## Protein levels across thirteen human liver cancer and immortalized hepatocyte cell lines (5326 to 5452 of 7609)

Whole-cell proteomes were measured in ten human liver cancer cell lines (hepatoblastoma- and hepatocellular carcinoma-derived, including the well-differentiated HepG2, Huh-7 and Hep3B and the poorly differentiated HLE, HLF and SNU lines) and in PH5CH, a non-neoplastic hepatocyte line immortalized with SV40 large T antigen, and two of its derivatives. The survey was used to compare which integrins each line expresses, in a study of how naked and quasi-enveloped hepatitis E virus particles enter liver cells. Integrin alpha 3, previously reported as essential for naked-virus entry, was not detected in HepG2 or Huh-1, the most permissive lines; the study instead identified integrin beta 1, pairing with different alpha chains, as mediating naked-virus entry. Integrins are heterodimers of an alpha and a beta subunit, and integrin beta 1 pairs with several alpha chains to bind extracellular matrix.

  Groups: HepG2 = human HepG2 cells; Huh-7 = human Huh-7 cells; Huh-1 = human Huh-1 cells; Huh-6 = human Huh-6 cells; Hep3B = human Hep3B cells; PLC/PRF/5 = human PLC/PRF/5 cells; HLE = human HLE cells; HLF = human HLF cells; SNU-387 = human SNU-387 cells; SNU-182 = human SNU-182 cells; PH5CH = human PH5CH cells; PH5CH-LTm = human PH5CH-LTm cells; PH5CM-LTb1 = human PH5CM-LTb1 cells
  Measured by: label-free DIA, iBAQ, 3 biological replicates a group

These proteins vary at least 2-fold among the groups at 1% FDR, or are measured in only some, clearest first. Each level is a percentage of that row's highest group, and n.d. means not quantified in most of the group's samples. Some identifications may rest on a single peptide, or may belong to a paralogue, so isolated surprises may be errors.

gene name,accession,name,HepG2,Huh-7,Huh-1,Huh-6,Hep3B,PLC/PRF/5,HLE,HLF,SNU-387,SNU-182,PH5CH,PH5CH-LTm,PH5CM-LTb1
TNFAIP1,Q13829,BTB/POZ domain-containing adapter for CUL3-mediated RhoA degradation protein 2,n.d.,63,26,n.d.,59,39,44,36,44,7,75,100,72
SOD1,P00441,Superoxide dismutase [Cu-Zn],71,41,76,52,28,86,61,58,51,60,55,69,100
MIS18A,Q9NYP9,Protein Mis18-alpha,14,57,62,99,61,71,100,99,n.d.,31,70,n.d.,n.d.
KCTD9,Q7L273,BTB/POZ domain-containing protein KCTD9,20,83,27,23,19,44,53,100,17,14,97,30,39
LAMTOR1,Q6IAA8,Ragulator complex protein LAMTOR1,21,31,26,32,37,36,68,33,100,51,48,43,42
PRMT6,Q96LA8,Protein arginine N-methyltransferase 6,95,n.d.,100,38,56,52,52,77,43,n.d.,18,n.d.,n.d.
TATDN1,Q6P1N9,Deoxyribonuclease TATDN1,43,51,79,66,43,46,100,65,32,70,55,62,67
SUCLG1,P53597,"Succinate--CoA ligase [ADP/GDP-forming] subunit alpha, mitochondrial",100,53,82,76,58,100,62,50,71,90,51,28,29
CCT5,P48643,T-complex protein 1 subunit epsilon,76,86,96,77,89,79,100,97,48,82,75,65,66
RBM15,Q96T37,RNA-binding protein 15,75,64,65,93,94,55,56,54,41,68,63,88,100
FAM234B,A2RU67,Protein FAM234B,44,62,15,74,67,28,65,38,83,69,88,90,100
FUBP3,Q96I24,Far upstream element-binding protein 3,59,96,81,77,87,48,51,41,72,100,75,76,80
ATXN1L,P0C7T5,Ataxin-1-like,57,100,38,9,21,25,34,51,47,60,62,45,68
RAP1GAP2,Q684P5,Rap1 GTPase-activating protein 2,8,n.d.,n.d.,95,19,8,n.d.,n.d.,92,43,97,n.d.,100
DCHS2,Q6V1P9,Protocadherin-23,15,52,3,n.d.,8,13,38,38,25,23,28,100,86
HSPB6,O14558,Heat shock protein beta-6,n.d.,12,n.d.,n.d.,n.d.,n.d.,n.d.,n.d.,92,100,92,n.d.,n.d.
ATP6V1A,P38606,V-type proton ATPase catalytic subunit A,73,100,79,57,83,89,51,47,65,46,52,53,59
RAVER1,Q8IY67,Ribonucleoprotein PTB-binding 1,93,77,45,37,91,61,50,65,50,51,96,100,99
LYN,P07948,Tyrosine-protein kinase Lyn,41,34,86,51,50,100,43,37,33,31,35,61,61
FGD5,Q6ZNL6,"FYVE, RhoGEF and PH domain-containing protein 5",15,44,54,62,n.d.,30,15,18,n.d.,100,n.d.,n.d.,n.d.
SFXN4,Q6P4A7,Sideroflexin-4,100,39,54,89,70,48,55,28,27,68,19,26,21
ADAM17,P78536,Disintegrin and metalloproteinase domain-containing protein 17,61,62,43,18,46,75,93,70,100,31,61,63,65
AGO3,Q9H9G7,Protein argonaute-3,78,39,59,83,58,56,56,49,100,95,51,30,42
CENATAC,Q86UT8,Centrosomal AT-AC splicing factor,41,27,42,93,52,60,87,100,7,6,14,9,12
BRD2,P25440,Bromodomain-containing protein 2,42,39,53,35,74,67,60,58,55,51,84,100,75
IRF2BP1,Q8IU81,Interferon regulatory factor 2-binding protein 1,65,70,100,40,62,78,41,61,37,66,34,64,17
TMEM41B,Q5BJD5,Transmembrane protein 41B,40,47,40,100,92,34,56,50,49,73,46,42,40
DAG1,Q14118,Dystroglycan 1,25,54,24,35,53,12,27,12,64,25,82,100,88
HCFC1,P51610,Host cell factor 1,58,57,74,44,67,49,67,64,71,55,80,100,94
GAPVD1,Q14C86,GTPase-activating protein and VPS9 domain-containing protein 1,58,91,86,93,85,92,51,42,74,100,94,83,97
NDUFB8,O95169,"NADH dehydrogenase [ubiquinone] 1 beta subcomplex subunit 8, mitochondrial",100,41,54,40,33,59,44,41,74,32,41,28,32
H2AC20,Q16777,Histone H2A type 2-C,18,52,34,27,50,13,73,20,100,34,70,100,75
CDC42SE2,Q9NRR3,CDC42 small effector protein 2,55,61,55,44,60,82,100,76,22,43,33,29,25
GGPS1,O95749,Geranylgeranyl pyrophosphate synthase,50,71,52,25,100,75,21,37,46,73,56,78,83
CGAS,Q8N884,Cyclic GMP-AMP synthase,n.d.,38,n.d.,n.d.,n.d.,n.d.,51,67,100,n.d.,38,47,7
TEDC1,Q86SX3,Tubulin epsilon and delta complex protein 1,13,74,51,47,61,52,67,62,38,35,79,96,100
ACTR1B,P42025,Beta-centractin,41,64,44,37,51,59,84,70,100,61,67,50,47
ZNF598,Q86UK7,E3 ubiquitin-protein ligase ZNF598,54,55,95,43,45,80,82,92,68,72,91,95,100
YTHDF1,Q9BYJ9,YTH domain-containing family protein 1,50,44,55,100,45,48,37,34,39,79,51,60,74
WDR36,Q8NI36,WD repeat-containing protein 36,91,53,70,45,49,77,98,100,45,76,61,56,71
TOR1B,O14657,Torsin-1B,72,62,65,55,56,93,46,71,30,45,93,91,100
TMEM70,Q9BUB7,"Transmembrane protein 70, mitochondrial",49,70,70,55,70,100,51,37,22,48,64,66,65
GLTP,Q9NZD2,Glycolipid transfer protein,62,47,44,100,30,75,55,56,81,44,87,84,70
ATG4B,Q9Y4P1,Cysteine protease ATG4B,100,92,46,95,74,40,53,52,70,90,94,63,89
NPM1,P06748,Nucleophosmin,55,52,76,100,36,44,85,73,28,66,41,67,73
MICU2,Q8IYU8,"Calcium uptake protein 2, mitochondrial",62,80,100,49,67,43,51,23,17,48,79,35,41
SLC38A9,Q8NBW4,Neutral amino acid transporter 9,33,30,34,100,29,31,44,47,14,70,15,n.d.,n.d.
TSSC4,Q9Y5U2,U5 small nuclear ribonucleoprotein TSSC4,60,44,66,64,79,23,68,52,64,42,66,98,100
LUC7L,Q9NQ29,Putative RNA-binding protein Luc7-like 1,59,54,43,46,56,41,67,58,40,31,71,100,91
PPP1R10,Q96QC0,Serine/threonine-protein phosphatase 1 regulatory subunit 10,53,59,100,56,69,77,63,75,29,55,65,56,62
NFATC3,Q12968,"Nuclear factor of activated T-cells, cytoplasmic 3",100,44,83,58,15,23,37,74,n.d.,51,35,31,n.d.
MRI1,Q9BV20,Methylthioribose-1-phosphate isomerase,43,87,78,43,43,89,50,44,100,54,50,78,78
SLC7A10,Q9NS82,Asc-type amino acid transporter 1,n.d.,100,n.d.,n.d.,6,n.d.,n.d.,n.d.,n.d.,n.d.,n.d.,n.d.,n.d.
FAM111B,Q6SJ93,Serine protease FAM111B,25,n.d.,33,58,66,43,100,55,18,n.d.,53,35,53
WARS2,Q9UGM6,"Tryptophan--tRNA ligase, mitochondrial",100,53,50,57,56,41,68,62,54,34,54,57,55
SZRD1,Q7Z422,SUZ RNA-binding domain-containing,30,45,28,79,49,55,75,84,60,43,100,76,50
FAP,Q12884,Prolyl endopeptidase FAP,27,27,7,9,n.d.,n.d.,n.d.,n.d.,15,100,n.d.,n.d.,n.d.
ASCC2,Q9H1I8,Activating signal cointegrator 1 complex subunit 2,79,64,61,100,54,66,46,60,65,38,42,35,31
IPO8,O15397,Importin-8,31,32,35,47,73,60,100,68,43,37,74,76,76
PTPN3,P26045,Tyrosine-protein phosphatase non-receptor type 3,62,70,60,62,88,92,76,13,73,n.d.,61,3,100
UBE2J1,Q9Y385,Ubiquitin-conjugating enzyme E2 J1,35,75,29,24,39,84,40,52,100,33,40,34,22
MISP3,Q96FF7,Uncharacterized protein MISP3,32,n.d.,95,n.d.,27,100,n.d.,n.d.,n.d.,n.d.,n.d.,n.d.,n.d.
SUMO3,P55854,Small ubiquitin-related modifier 3,29,61,30,28,65,25,49,36,65,56,61,74,100
RNF34,Q969K3,E3 ubiquitin-protein ligase RNF34,40,43,67,53,77,72,23,15,50,38,59,100,84
TEX264,Q9Y6I9,Testis-expressed protein 264,50,36,79,64,35,100,93,72,61,55,32,36,43
NFKBIL1,Q9UBC1,NF-kappa-B inhibitor-like protein 1,57,n.d.,21,59,100,34,10,4,n.d.,n.d.,n.d.,n.d.,n.d.
TSPAN2,O60636,Tetraspanin-2,n.d.,n.d.,n.d.,n.d.,n.d.,n.d.,n.d.,17,n.d.,100,n.d.,9,n.d.
MAFG,O15525,Transcription factor MafG,45,48,57,66,43,45,38,38,79,55,100,n.d.,69
EDC4,Q6P2E9,Enhancer of mRNA-decapping protein 4,70,94,100,51,56,39,39,53,52,64,63,60,67
MAP3K1,Q13233,Mitogen-activated protein kinase kinase kinase 1,70,51,78,17,54,9,18,36,17,100,52,55,73
SNCG,O76070,Gamma-synuclein,n.d.,n.d.,n.d.,10,26,n.d.,8,n.d.,29,100,23,n.d.,n.d.
ZDHHC17,Q8IUH5,Palmitoyltransferase ZDHHC17,41,67,22,28,25,32,6,6,20,100,46,8,7
SDHA,P31040,"Succinate dehydrogenase [ubiquinone] flavoprotein subunit, mitochondrial",91,54,62,36,48,86,46,63,48,100,61,71,58
LETM1,O95202,Mitochondrial proton/calcium exchanger protein,73,87,74,46,92,99,100,82,43,67,71,77,88
EIF2AK3,Q9NZJ5,Eukaryotic translation initiation factor 2-alpha kinase 3,66,100,24,52,66,84,25,29,68,44,25,18,18
ARHGEF11,O15085,Rho guanine nucleotide exchange factor 11,52,61,72,31,46,86,43,62,100,67,40,33,22
TRIM33,Q9UPN9,E3 ubiquitin-protein ligase TRIM33,100,70,53,92,68,46,65,63,52,39,71,92,94
MRPS12,O15235,Small ribosomal subunit protein uS12m,100,35,71,66,28,69,66,50,55,66,70,69,76
SART3,Q15020,"Spliceosome associated factor 3, U4/U6 recycling protein",100,79,67,83,83,80,57,58,43,51,59,49,47
ANKRD28,O15084,Serine/threonine-protein phosphatase 6 regulatory ankyrin repeat subunit A,56,17,100,40,62,21,48,40,53,32,13,14,14
GARS1,P41250,Glycine--tRNA ligase,56,43,52,80,100,98,65,60,78,64,50,59,61
F2RL1,P55085,Proteinase-activated receptor 2,n.d.,n.d.,n.d.,100,n.d.,n.d.,n.d.,8,n.d.,90,54,23,35
ZNF280C,Q8ND82,Zinc finger protein 280C,32,41,43,29,18,14,100,67,72,30,53,45,35
TJAP1,Q5JTD0,Tight junction-associated protein 1,43,41,27,43,43,27,73,64,100,33,53,68,55
ANKIB1,Q9P2G1,Ankyrin repeat and IBR domain-containing protein 1,12,12,25,10,15,44,40,44,100,82,80,58,43
SH3BP5,O60239,SH3 domain-binding protein 5,n.d.,n.d.,n.d.,65,n.d.,n.d.,22,28,22,100,9,15,16
SLC36A1,Q7Z2H8,Proton-coupled amino acid transporter 1,15,29,26,100,9,n.d.,19,18,n.d.,18,12,n.d.,n.d.
DTYMK,P23919,Thymidylate kinase,57,72,60,51,62,56,75,100,93,37,69,75,70
C6orf132,Q5T0Z8,Uncharacterized protein C6orf132,16,38,51,32,21,20,26,31,100,19,38,53,50
AP5M1,Q9H0R1,AP-5 complex subunit mu-1,59,96,100,79,41,71,36,23,n.d.,60,56,n.d.,n.d.
FLAD1,Q8NFF5,FAD synthase,40,37,100,42,99,44,32,39,27,57,42,50,38
UBTD1,Q9HAC8,Ubiquitin domain-containing protein 1,23,29,22,22,26,24,76,34,74,52,100,84,91
TSPYL2,Q9H2G4,Testis-specific Y-encoded-like protein 2,34,36,18,15,98,100,72,24,n.d.,12,34,59,40
MSRA,Q9UJ68,Mitochondrial peptide methionine sulfoxide reductase,42,60,100,52,66,n.d.,24,23,73,25,75,49,35
CFAP97,Q9P2B7,Cilia- and flagella-associated protein 97,38,n.d.,16,27,47,n.d.,75,100,36,n.d.,95,83,51
YIPF4,Q9BSR8,Protein YIPF4,56,38,41,52,36,68,39,24,100,59,34,53,46
KPNA1,P52294,Importin subunit alpha-5,37,58,61,57,56,47,56,51,70,59,82,98,100
MFSD1,Q9H3U5,Lysosomal dipeptide transporter MFSD1,39,n.d.,39,49,44,43,20,29,100,28,64,81,63
APPL1,Q9UKG1,DCC-interacting protein 13-alpha,55,68,76,84,34,75,100,57,91,73,36,36,39
DYNLT1,P63172,Dynein light chain Tctex-type 1,55,100,45,48,53,60,49,48,34,32,62,60,83
HIVEP2,P31629,Transcription factor HIVEP2,n.d.,23,30,n.d.,11,30,17,48,100,47,30,n.d.,58
VEZT,Q9HBM0,Vezatin,37,26,43,69,62,40,100,95,18,23,44,33,33
NECAP1,Q8NC96,Adaptin ear-binding coat-associated protein 1,63,53,12,97,62,60,100,99,33,44,63,72,65
MRPL40,Q9NQ50,Large ribosomal subunit protein mL40,100,67,83,68,58,65,52,45,37,46,57,30,34
WDR3,Q9UNX4,WD repeat-containing protein 3,97,43,59,46,34,82,76,100,32,62,51,44,55
KAZN,Q674X7,Kazrin,60,n.d.,n.d.,100,n.d.,n.d.,n.d.,n.d.,n.d.,21,15,54,n.d.
PPIG,Q13427,Peptidyl-prolyl cis-trans isomerase G,100,73,96,97,59,69,38,34,41,64,37,35,36
TDRKH,Q9Y2W6,Tudor and KH domain-containing protein,22,21,99,78,41,76,64,60,31,100,45,21,53
POLR3D,P05423,DNA-directed RNA polymerase III subunit RPC4,100,61,40,38,49,33,59,43,22,36,67,56,72
GLIPR1,P48060,Glioma pathogenesis-related protein 1,9,10,36,n.d.,n.d.,n.d.,100,90,37,52,38,n.d.,n.d.
PNN,Q9H307,Pinin,85,69,65,65,83,55,43,46,57,68,86,96,100
ZER1,Q7Z7L7,Protein zer-1 homolog,45,35,21,22,57,8,n.d.,16,n.d.,100,60,37,n.d.
NABP2,Q9BQ15,SOSS complex subunit B1,30,51,72,26,48,51,72,63,49,27,55,100,85
VMP1,Q96GC9,Vacuole membrane protein 1,75,53,83,47,49,100,44,55,41,42,43,34,29
SMAD5,Q99717,Mothers against decapentaplegic homolog 5,26,62,42,33,80,41,60,60,81,48,40,100,85
METTL2B,Q6P1Q9,tRNA N(3)-cytidine methyltransferase METTL2B,28,36,47,60,50,82,62,52,42,28,53,100,94
POC5,Q8NA72,Centrosomal protein POC5,n.d.,31,n.d.,n.d.,6,n.d.,100,75,n.d.,36,78,63,96
RNF168,Q8IYW5,E3 ubiquitin-protein ligase RNF168,51,66,95,100,36,42,17,45,48,11,51,17,n.d.
TAF2,Q6P1X5,Transcription initiation factor TFIID subunit 2,53,42,100,53,81,53,41,33,21,37,79,53,73
CSNK1A1,P48729,Casein kinase I isoform alpha,54,53,69,75,60,47,44,48,41,100,80,59,71
PSMC3IP,Q9P2W1,Homologous-pairing protein 2 homolog,34,47,29,45,19,13,88,100,n.d.,22,64,36,49
TRAFD1,O14545,TRAF-type zinc finger domain-containing protein 1,31,100,33,63,54,54,74,69,43,61,56,78,88
ENPP4,Q9Y6X5,Bis(5'-adenosyl)-triphosphatase ENPP4,n.d.,33,42,n.d.,52,76,35,10,n.d.,100,47,40,69
TNFAIP3,P21580,Tumor necrosis factor alpha-induced protein 3,100,29,23,30,21,20,n.d.,6,27,24,15,17,n.d.
SP1,P08047,Transcription factor Sp1,55,66,88,71,39,56,91,86,75,31,78,100,93
LRSAM1,Q6UWE0,E3 ubiquitin-protein ligase LRSAM1,40,41,78,100,76,62,80,83,28,41,45,46,43
GCNT3,O95395,"Beta-1,3-galactosyl-O-glycosyl-glycoprotein beta-1,6-N-acetylglucosaminyltransferase 3",36,n.d.,31,63,n.d.,100,16,35,n.d.,n.d.,n.d.,n.d.,17